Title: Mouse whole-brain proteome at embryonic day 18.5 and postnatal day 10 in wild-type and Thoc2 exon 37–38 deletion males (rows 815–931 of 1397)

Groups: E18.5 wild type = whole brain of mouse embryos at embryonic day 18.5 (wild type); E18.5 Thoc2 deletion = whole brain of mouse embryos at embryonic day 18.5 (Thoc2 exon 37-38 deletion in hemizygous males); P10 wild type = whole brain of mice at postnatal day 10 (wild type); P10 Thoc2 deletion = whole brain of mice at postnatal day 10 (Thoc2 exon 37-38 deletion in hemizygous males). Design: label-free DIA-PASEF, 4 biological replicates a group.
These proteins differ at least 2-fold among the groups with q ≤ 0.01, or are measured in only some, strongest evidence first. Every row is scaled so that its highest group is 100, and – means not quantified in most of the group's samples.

Dpy30, Protein dpy-30 homolog [Q99LT0]; E18.5 wild type = 100, E18.5 Thoc2 deletion = 55, P10 wild type = 20, P10 Thoc2 deletion = 22
Psd2, PH and SEC7 domain-containing protein 2 [Q6P1I6]; E18.5 wild type = 100, E18.5 Thoc2 deletion = 51, P10 wild type = 22, P10 Thoc2 deletion = 26
Kif21b, Kinesin-like protein KIF21B [Q9QXL1]; E18.5 wild type = 100, E18.5 Thoc2 deletion = 82, P10 wild type = 30, P10 Thoc2 deletion = 35
H2bc7/H2bc14/H2bc3/…, Histone H2B type 1-F/J/L [P10853]; E18.5 wild type = 76, E18.5 Thoc2 deletion = 100, P10 wild type = 35, P10 Thoc2 deletion = 40
Sarm1, NAD(+) hydrolase SARM1 [Q6PDS3]; E18.5 wild type = 96, E18.5 Thoc2 deletion = 100, P10 wild type = 41, P10 Thoc2 deletion = 39
Son, Protein SON [Q9QX47]; E18.5 wild type = 48, E18.5 Thoc2 deletion = 100, P10 wild type = 27, P10 Thoc2 deletion = 31
Snrpb2, U2 small nuclear ribonucleoprotein B'' [Q9CQI7]; E18.5 wild type = 71, E18.5 Thoc2 deletion = 100, P10 wild type = 25, P10 Thoc2 deletion = 30
Cnot1, CCR4-NOT transcription complex subunit 1 [Q6ZQ08]; E18.5 wild type = 89, E18.5 Thoc2 deletion = 100, P10 wild type = 38, P10 Thoc2 deletion = 40
Trmt112, Multifunctional methyltransferase subunit TRM112-like protein [Q9DCG9]; E18.5 wild type = 100, E18.5 Thoc2 deletion = 98, P10 wild type = 31, P10 Thoc2 deletion = 31
Mrpl40, Large ribosomal subunit protein mL40 [Q9Z2Q5]; E18.5 wild type = 100, E18.5 Thoc2 deletion = 99, P10 wild type = 29, P10 Thoc2 deletion = 27
Xrn2, 5'-3' exoribonuclease 2 [Q9DBR1]; E18.5 wild type = 84, E18.5 Thoc2 deletion = 100, P10 wild type = 32, P10 Thoc2 deletion = 35
Pdia6, Protein disulfide-isomerase A6 [Q922R8]; E18.5 wild type = 100, E18.5 Thoc2 deletion = 100, P10 wild type = 43, P10 Thoc2 deletion = 37
Csk, Tyrosine-protein kinase CSK [P41241]; E18.5 wild type = 73, E18.5 Thoc2 deletion = 100, P10 wild type = 28, P10 Thoc2 deletion = 29
Purg, Purine-rich element-binding protein gamma [Q8R4E6]; E18.5 wild type = 26, E18.5 Thoc2 deletion = 23, P10 wild type = 92, P10 Thoc2 deletion = 100
Rpl5, Large ribosomal subunit protein uL18 [P47962]; E18.5 wild type = 100, E18.5 Thoc2 deletion = 78, P10 wild type = 42, P10 Thoc2 deletion = 39
Gria3, Glutamate receptor 3 [Q9Z2W9]; E18.5 wild type = 18, E18.5 Thoc2 deletion = 27, P10 wild type = 76, P10 Thoc2 deletion = 100
Glrx3, Glutaredoxin-3 [Q9CQM9]; E18.5 wild type = 100, E18.5 Thoc2 deletion = 79, P10 wild type = 40, P10 Thoc2 deletion = 32
Irgq, Immunity-related GTPase family Q protein [Q8VIM9]; E18.5 wild type = 100, E18.5 Thoc2 deletion = 61, P10 wild type = 43, P10 Thoc2 deletion = 35
Hadha, Trifunctional enzyme subunit alpha, mitochondrial [Q8BMS1]; E18.5 wild type = 48, E18.5 Thoc2 deletion = 37, P10 wild type = 100, P10 Thoc2 deletion = 88
Dhrs7, Dehydrogenase/reductase SDR family member 7 [Q9CXR1]; E18.5 wild type = 19, E18.5 Thoc2 deletion = –, P10 wild type = 68, P10 Thoc2 deletion = 100
Vps26c, Vacuolar protein sorting-associated protein 26C [O35075]; E18.5 wild type = 100, E18.5 Thoc2 deletion = 86, P10 wild type = 32, P10 Thoc2 deletion = 20
Gtf2a1, Transcription initiation factor IIA subunit 1 [Q99PM3]; E18.5 wild type = 100, E18.5 Thoc2 deletion = 85, P10 wild type = 31, P10 Thoc2 deletion = 26
Rock2, Rho-associated protein kinase 2 [P70336]; E18.5 wild type = 33, E18.5 Thoc2 deletion = 24, P10 wild type = 98, P10 Thoc2 deletion = 100
Rps8, Small ribosomal subunit protein eS8 [P62242]; E18.5 wild type = 100, E18.5 Thoc2 deletion = 93, P10 wild type = 39, P10 Thoc2 deletion = 37
Lamtor2, Ragulator complex protein LAMTOR2 [Q9JHS3]; E18.5 wild type = 100, E18.5 Thoc2 deletion = 68, P10 wild type = 27, P10 Thoc2 deletion = 18
Rpl24, Large ribosomal subunit protein eL24 [Q8BP67]; E18.5 wild type = 100, E18.5 Thoc2 deletion = 88, P10 wild type = 37, P10 Thoc2 deletion = 33
Gja1, Gap junction alpha-1 protein [P23242]; E18.5 wild type = 27, E18.5 Thoc2 deletion = 24, P10 wild type = 100, P10 Thoc2 deletion = 91
Pls3, Plastin-3 [Q99K51]; E18.5 wild type = 29, E18.5 Thoc2 deletion = 86, P10 wild type = 100, P10 Thoc2 deletion = 86
Cep170, Centrosomal protein of 170 kDa [Q6A065]; E18.5 wild type = 100, E18.5 Thoc2 deletion = 82, P10 wild type = 43, P10 Thoc2 deletion = 34
Nelfb, Negative elongation factor B [Q8C4Y3]; E18.5 wild type = 100, E18.5 Thoc2 deletion = 62, P10 wild type = 30, P10 Thoc2 deletion = 18
Scrn1, Secernin-1 [Q9CZC8]; E18.5 wild type = 38, E18.5 Thoc2 deletion = 44, P10 wild type = 100, P10 Thoc2 deletion = 91
Ndufs4, NADH dehydrogenase [ubiquinone] iron-sulfur protein 4, mitochondrial [Q9CXZ1]; E18.5 wild type = 32, E18.5 Thoc2 deletion = 42, P10 wild type = 100, P10 Thoc2 deletion = 95
Mycbp2, E3 ubiquitin-protein ligase MYCBP2 [Q7TPH6]; E18.5 wild type = 100, E18.5 Thoc2 deletion = 53, P10 wild type = 22, P10 Thoc2 deletion = 36
Rps3, Small ribosomal subunit protein uS3 [P62908]; E18.5 wild type = 100, E18.5 Thoc2 deletion = 85, P10 wild type = 47, P10 Thoc2 deletion = 41
Ptges2, Prostaglandin E synthase 2 [Q8BWM0]; E18.5 wild type = 32, E18.5 Thoc2 deletion = 32, P10 wild type = 100, P10 Thoc2 deletion = 71
Arpc5l, Actin-related protein 2/3 complex subunit 5-like protein [Q9D898]; E18.5 wild type = 35, E18.5 Thoc2 deletion = 53, P10 wild type = 100, P10 Thoc2 deletion = 100
Btf3, Transcription factor BTF3 [Q64152]; E18.5 wild type = 23, E18.5 Thoc2 deletion = 23, P10 wild type = 63, P10 Thoc2 deletion = 100
Ctbp2, C-terminal-binding protein 2 [P56546]; E18.5 wild type = 53, E18.5 Thoc2 deletion = 100, P10 wild type = 17, P10 Thoc2 deletion = 30
Fgb, Fibrinogen beta chain [Q8K0E8]; E18.5 wild type = 95, E18.5 Thoc2 deletion = 100, P10 wild type = 33, P10 Thoc2 deletion = 39
Pgam1, Phosphoglycerate mutase 1 [Q9DBJ1]; E18.5 wild type = 38, E18.5 Thoc2 deletion = 42, P10 wild type = 100, P10 Thoc2 deletion = 96
Rps16, Small ribosomal subunit protein uS9 [P14131]; E18.5 wild type = 75, E18.5 Thoc2 deletion = 100, P10 wild type = 41, P10 Thoc2 deletion = 39
Vdac1, Non-selective voltage-gated ion channel VDAC1 [Q60932]; E18.5 wild type = 30, E18.5 Thoc2 deletion = 37, P10 wild type = 100, P10 Thoc2 deletion = 96
Sec63, Translocation protein SEC63 homolog [Q8VHE0]; E18.5 wild type = 87, E18.5 Thoc2 deletion = 100, P10 wild type = 16, P10 Thoc2 deletion = 59
Lactb, Serine beta-lactamase-like protein LACTB, mitochondrial [Q9EP89]; E18.5 wild type = 16, E18.5 Thoc2 deletion = 39, P10 wild type = 94, P10 Thoc2 deletion = 100
Spryd4, SPRY domain-containing protein 4 [Q91WK1]; E18.5 wild type = 21, E18.5 Thoc2 deletion = –, P10 wild type = 78, P10 Thoc2 deletion = 100
Sparcl1, SPARC-like protein 1 [P70663]; E18.5 wild type = 29, E18.5 Thoc2 deletion = 25, P10 wild type = 100, P10 Thoc2 deletion = 89
Atp5mk, ATP synthase F(0) complex subunit k, mitochondrial [Q78IK2]; E18.5 wild type = 45, E18.5 Thoc2 deletion = 32, P10 wild type = 100, P10 Thoc2 deletion = 93
Asap1, Arf-GAP with SH3 domain, ANK repeat and PH domain-containing protein 1 [Q9QWY8]; E18.5 wild type = 25, E18.5 Thoc2 deletion = –, P10 wild type = 89, P10 Thoc2 deletion = 100
Cttnbp2, Cortactin-binding protein 2 [B9EJA2]; E18.5 wild type = 28, E18.5 Thoc2 deletion = 25, P10 wild type = 80, P10 Thoc2 deletion = 100
Papss1, Bifunctional 3'-phosphoadenosine 5'-phosphosulfate synthase 1 [Q60967]; E18.5 wild type = 93, E18.5 Thoc2 deletion = 100, P10 wild type = 38, P10 Thoc2 deletion = 37
Gpd1l, Glycerol-3-phosphate dehydrogenase 1-like protein [Q3ULJ0]; E18.5 wild type = 33, E18.5 Thoc2 deletion = 57, P10 wild type = 100, P10 Thoc2 deletion = 95
Taok2, Serine/threonine-protein kinase TAO2 [Q6ZQ29]; E18.5 wild type = 100, E18.5 Thoc2 deletion = –, P10 wild type = 39, P10 Thoc2 deletion = 23
Hdgfl3, Hepatoma-derived growth factor-related protein 3 [Q9JMG7]; E18.5 wild type = 99, E18.5 Thoc2 deletion = 100, P10 wild type = 44, P10 Thoc2 deletion = 39
Lrrc40, Leucine-rich repeat-containing protein 40 [Q9CRC8]; E18.5 wild type = 100, E18.5 Thoc2 deletion = 99, P10 wild type = 34, P10 Thoc2 deletion = 37
Septin4, Septin-4 [P28661]; E18.5 wild type = 65, E18.5 Thoc2 deletion = 16, P10 wild type = 87, P10 Thoc2 deletion = 100
Cdh13, Cadherin-13 [Q9WTR5]; E18.5 wild type = 38, E18.5 Thoc2 deletion = 46, P10 wild type = 100, P10 Thoc2 deletion = 91
Ap2m1, AP-2 complex subunit mu [P84091]; E18.5 wild type = 33, E18.5 Thoc2 deletion = 38, P10 wild type = 85, P10 Thoc2 deletion = 100
Nmral1, NmrA-like family domain-containing protein 1 [Q8K2T1]; E18.5 wild type = 73, E18.5 Thoc2 deletion = 100, P10 wild type = 32, P10 Thoc2 deletion = 34
Fam241b, Protein FAM241B [Q9D882]; E18.5 wild type = 100, E18.5 Thoc2 deletion = 85, P10 wild type = 35, P10 Thoc2 deletion = 26
Akt1, RAC-alpha serine/threonine-protein kinase [P31750]; E18.5 wild type = 100, E18.5 Thoc2 deletion = 95, P10 wild type = 34, P10 Thoc2 deletion = 30
Maoa, Amine oxidase [flavin-containing] A [Q64133]; E18.5 wild type = 53, E18.5 Thoc2 deletion = 39, P10 wild type = 100, P10 Thoc2 deletion = 97
Srrm1, Serine/arginine repetitive matrix protein 1 [Q52KI8]; E18.5 wild type = 100, E18.5 Thoc2 deletion = 88, P10 wild type = 29, P10 Thoc2 deletion = 42
Las1l, Ribosomal biogenesis protein LAS1L [A2BE28]; E18.5 wild type = 65, E18.5 Thoc2 deletion = 100, P10 wild type = 20, P10 Thoc2 deletion = 31
Echdc1, Ethylmalonyl-CoA decarboxylase [Q9D9V3]; E18.5 wild type = 34, E18.5 Thoc2 deletion = 55, P10 wild type = 94, P10 Thoc2 deletion = 100
Gnai1, Guanine nucleotide-binding protein G(i) subunit alpha-1 [B2RSH2]; E18.5 wild type = 35, E18.5 Thoc2 deletion = 41, P10 wild type = 93, P10 Thoc2 deletion = 100
U2af2, Splicing factor U2AF 65 kDa subunit [P26369]; E18.5 wild type = 100, E18.5 Thoc2 deletion = 94, P10 wild type = 40, P10 Thoc2 deletion = 39
Slc25a10, Mitochondrial dicarboxylate carrier [Q9QZD8]; E18.5 wild type = 32, E18.5 Thoc2 deletion = 42, P10 wild type = 100, P10 Thoc2 deletion = 74
Dagla, Diacylglycerol lipase-alpha [Q6WQJ1]; E18.5 wild type = 18, E18.5 Thoc2 deletion = –, P10 wild type = 82, P10 Thoc2 deletion = 100
Camk4, Calcium/calmodulin-dependent protein kinase type IV [P08414]; E18.5 wild type = 29, E18.5 Thoc2 deletion = 35, P10 wild type = 100, P10 Thoc2 deletion = 79
Ruvbl2, RuvB-like 2 [Q9WTM5]; E18.5 wild type = 99, E18.5 Thoc2 deletion = 100, P10 wild type = 40, P10 Thoc2 deletion = 40
Lnpep, Leucyl-cystinyl aminopeptidase [Q8C129]; E18.5 wild type = 19, E18.5 Thoc2 deletion = 73, P10 wild type = 100, P10 Thoc2 deletion = 97
Timm10b, Mitochondrial import inner membrane translocase subunit Tim10 B [Q9WV96]; E18.5 wild type = 19, E18.5 Thoc2 deletion = –, P10 wild type = 100, P10 Thoc2 deletion = 99
Pafah1b2, Platelet-activating factor acetylhydrolase IB subunit alpha2 [Q61206]; E18.5 wild type = 31, E18.5 Thoc2 deletion = 23, P10 wild type = 100, P10 Thoc2 deletion = 81
Aprt, Adenine phosphoribosyltransferase [P08030]; E18.5 wild type = 85, E18.5 Thoc2 deletion = 100, P10 wild type = 31, P10 Thoc2 deletion = 40
Smad4, Mothers against decapentaplegic homolog 4 [P97471]; E18.5 wild type = 100, E18.5 Thoc2 deletion = 85, P10 wild type = 36, P10 Thoc2 deletion = 29
Itih2, Inter-alpha-trypsin inhibitor heavy chain H2 [Q61703]; E18.5 wild type = 100, E18.5 Thoc2 deletion = 62, P10 wild type = 22, P10 Thoc2 deletion = 18
Rpl17, Large ribosomal subunit protein uL22 [Q9CPR4]; E18.5 wild type = 100, E18.5 Thoc2 deletion = 40, P10 wild type = 34, P10 Thoc2 deletion = 34
Snx32, Sorting nexin-32 [Q80ZJ7]; E18.5 wild type = 19, E18.5 Thoc2 deletion = 100, P10 wild type = 55, P10 Thoc2 deletion = 78
Pals2, Protein PALS2 [Q9JLB0]; E18.5 wild type = 32, E18.5 Thoc2 deletion = 46, P10 wild type = 100, P10 Thoc2 deletion = 93
Nop56, Nucleolar protein 56 [Q9D6Z1]; E18.5 wild type = 100, E18.5 Thoc2 deletion = 91, P10 wild type = 35, P10 Thoc2 deletion = 36
Efr3b, Protein EFR3 homolog B [Q6ZQ18]; E18.5 wild type = 38, E18.5 Thoc2 deletion = 27, P10 wild type = 88, P10 Thoc2 deletion = 100
Ap1b1, AP-1 complex subunit beta-1 [O35643]; E18.5 wild type = 48, E18.5 Thoc2 deletion = 38, P10 wild type = 97, P10 Thoc2 deletion = 100
Cisd1, CDGSH iron-sulfur domain-containing protein 1 [Q91WS0]; E18.5 wild type = 32, E18.5 Thoc2 deletion = 34, P10 wild type = 100, P10 Thoc2 deletion = 90
Crkl, Crk-like protein [P47941]; E18.5 wild type = 100, E18.5 Thoc2 deletion = 88, P10 wild type = 47, P10 Thoc2 deletion = 35
Dhx36, ATP-dependent DNA/RNA helicase DHX36 [Q8VHK9]; E18.5 wild type = 100, E18.5 Thoc2 deletion = 83, P10 wild type = 28, P10 Thoc2 deletion = 34
Psip1, PC4 and SFRS1-interacting protein [Q99JF8]; E18.5 wild type = 100, E18.5 Thoc2 deletion = 96, P10 wild type = 41, P10 Thoc2 deletion = 38
Acadl, Long-chain specific acyl-CoA dehydrogenase, mitochondrial [P51174]; E18.5 wild type = 40, E18.5 Thoc2 deletion = 39, P10 wild type = 100, P10 Thoc2 deletion = 96
Rbmxl1, RNA binding motif protein, X-linked-like-1 [Q91VM5]; E18.5 wild type = 69, E18.5 Thoc2 deletion = 100, P10 wild type = 32, P10 Thoc2 deletion = 40
Bub3, Mitotic checkpoint protein BUB3 [Q9WVA3]; E18.5 wild type = 97, E18.5 Thoc2 deletion = 100, P10 wild type = 36, P10 Thoc2 deletion = 36
Ubl7, Ubiquitin-like protein 7 [Q91W67]; E18.5 wild type = 56, E18.5 Thoc2 deletion = 100, P10 wild type = 21, P10 Thoc2 deletion = 27
Strn, Striatin [O55106]; E18.5 wild type = 28, E18.5 Thoc2 deletion = 56, P10 wild type = 98, P10 Thoc2 deletion = 100
Tmx1, Thioredoxin-related transmembrane protein 1 [Q8VBT0]; E18.5 wild type = 100, E18.5 Thoc2 deletion = 68, P10 wild type = 28, P10 Thoc2 deletion = 26
Mpdu1, Mannose-P-dolichol utilization defect 1 protein [Q9R0Q9]; E18.5 wild type = 100, E18.5 Thoc2 deletion = 26, P10 wild type = 40, P10 Thoc2 deletion = 30
Faah, Fatty-acid amide hydrolase 1 [O08914]; E18.5 wild type = 32, E18.5 Thoc2 deletion = 36, P10 wild type = 100, P10 Thoc2 deletion = 91
Cox7a2, Cytochrome c oxidase subunit 7A2, mitochondrial [P48771]; E18.5 wild type = 28, E18.5 Thoc2 deletion = 27, P10 wild type = 100, P10 Thoc2 deletion = 75
Cstf2, Cleavage stimulation factor subunit 2 [Q8BIQ5]; E18.5 wild type = 100, E18.5 Thoc2 deletion = 61, P10 wild type = 37, P10 Thoc2 deletion = 35
Gpm6a, Neuronal membrane glycoprotein M6-a [P35802]; E18.5 wild type = 28, E18.5 Thoc2 deletion = 32, P10 wild type = 92, P10 Thoc2 deletion = 100
Olfm1, Noelin [O88998]; E18.5 wild type = 39, E18.5 Thoc2 deletion = 30, P10 wild type = 100, P10 Thoc2 deletion = 97
Tpi1, Triosephosphate isomerase [P17751]; E18.5 wild type = 42, E18.5 Thoc2 deletion = 45, P10 wild type = 97, P10 Thoc2 deletion = 100
Pgs1, CDP-diacylglycerol--glycerol-3-phosphate 3-phosphatidyltransferase, mitochondrial [Q8BHF7]; E18.5 wild type = 19, E18.5 Thoc2 deletion = –, P10 wild type = 86, P10 Thoc2 deletion = 100
Rplp2, Large ribosomal subunit protein P2 [P99027]; E18.5 wild type = 87, E18.5 Thoc2 deletion = 100, P10 wild type = 54, P10 Thoc2 deletion = 42
Epn1, Epsin-1 [Q80VP1]; E18.5 wild type = 25, E18.5 Thoc2 deletion = 27, P10 wild type = 100, P10 Thoc2 deletion = 84
Nrbp1, Nuclear receptor-binding protein [Q99J45]; E18.5 wild type = 100, E18.5 Thoc2 deletion = 69, P10 wild type = 40, P10 Thoc2 deletion = 33
Add1, Alpha-adducin [Q9QYC0]; E18.5 wild type = 48, E18.5 Thoc2 deletion = 37, P10 wild type = 100, P10 Thoc2 deletion = 91
Twf2, Twinfilin-2 [Q9Z0P5]; E18.5 wild type = 31, E18.5 Thoc2 deletion = 60, P10 wild type = 81, P10 Thoc2 deletion = 100
Golph3, Golgi phosphoprotein 3 [Q9CRA5]; E18.5 wild type = 100, E18.5 Thoc2 deletion = 59, P10 wild type = 37, P10 Thoc2 deletion = 24
Cs, Citrate synthase, mitochondrial [Q9CZU6]; E18.5 wild type = 37, E18.5 Thoc2 deletion = 43, P10 wild type = 100, P10 Thoc2 deletion = 86
Dld, Dihydrolipoyl dehydrogenase, mitochondrial [O08749]; E18.5 wild type = 31, E18.5 Thoc2 deletion = 55, P10 wild type = 100, P10 Thoc2 deletion = 96
Ctps1, CTP synthase 1 [P70698]; E18.5 wild type = 82, E18.5 Thoc2 deletion = 100, P10 wild type = 39, P10 Thoc2 deletion = 32
Uqcrh, Cytochrome b-c1 complex subunit 6, mitochondrial [P99028]; E18.5 wild type = 35, E18.5 Thoc2 deletion = 22, P10 wild type = 100, P10 Thoc2 deletion = 61
Rab3gap1, Rab3 GTPase-activating protein catalytic subunit [Q80UJ7]; E18.5 wild type = 23, E18.5 Thoc2 deletion = –, P10 wild type = 100, P10 Thoc2 deletion = 89
Rcn1, Reticulocalbin-1 [Q05186]; E18.5 wild type = 100, E18.5 Thoc2 deletion = 89, P10 wild type = 42, P10 Thoc2 deletion = 38
Selenom, Selenoprotein M [Q8VHC3]; E18.5 wild type = 23, E18.5 Thoc2 deletion = 24, P10 wild type = 89, P10 Thoc2 deletion = 100
Tnc, Tenascin [Q80YX1]; E18.5 wild type = 100, E18.5 Thoc2 deletion = 83, P10 wild type = 39, P10 Thoc2 deletion = 40
Rbm12, RNA-binding protein 12 [Q8R4X3]; E18.5 wild type = 82, E18.5 Thoc2 deletion = 100, P10 wild type = 29, P10 Thoc2 deletion = 31
Tppp3, Tubulin polymerization-promoting protein family member 3 [Q9CRB6]; E18.5 wild type = 31, E18.5 Thoc2 deletion = 45, P10 wild type = 100, P10 Thoc2 deletion = 82
Brk1, Protein BRICK1 [Q91VR8]; E18.5 wild type = 28, E18.5 Thoc2 deletion = 30, P10 wild type = 78, P10 Thoc2 deletion = 100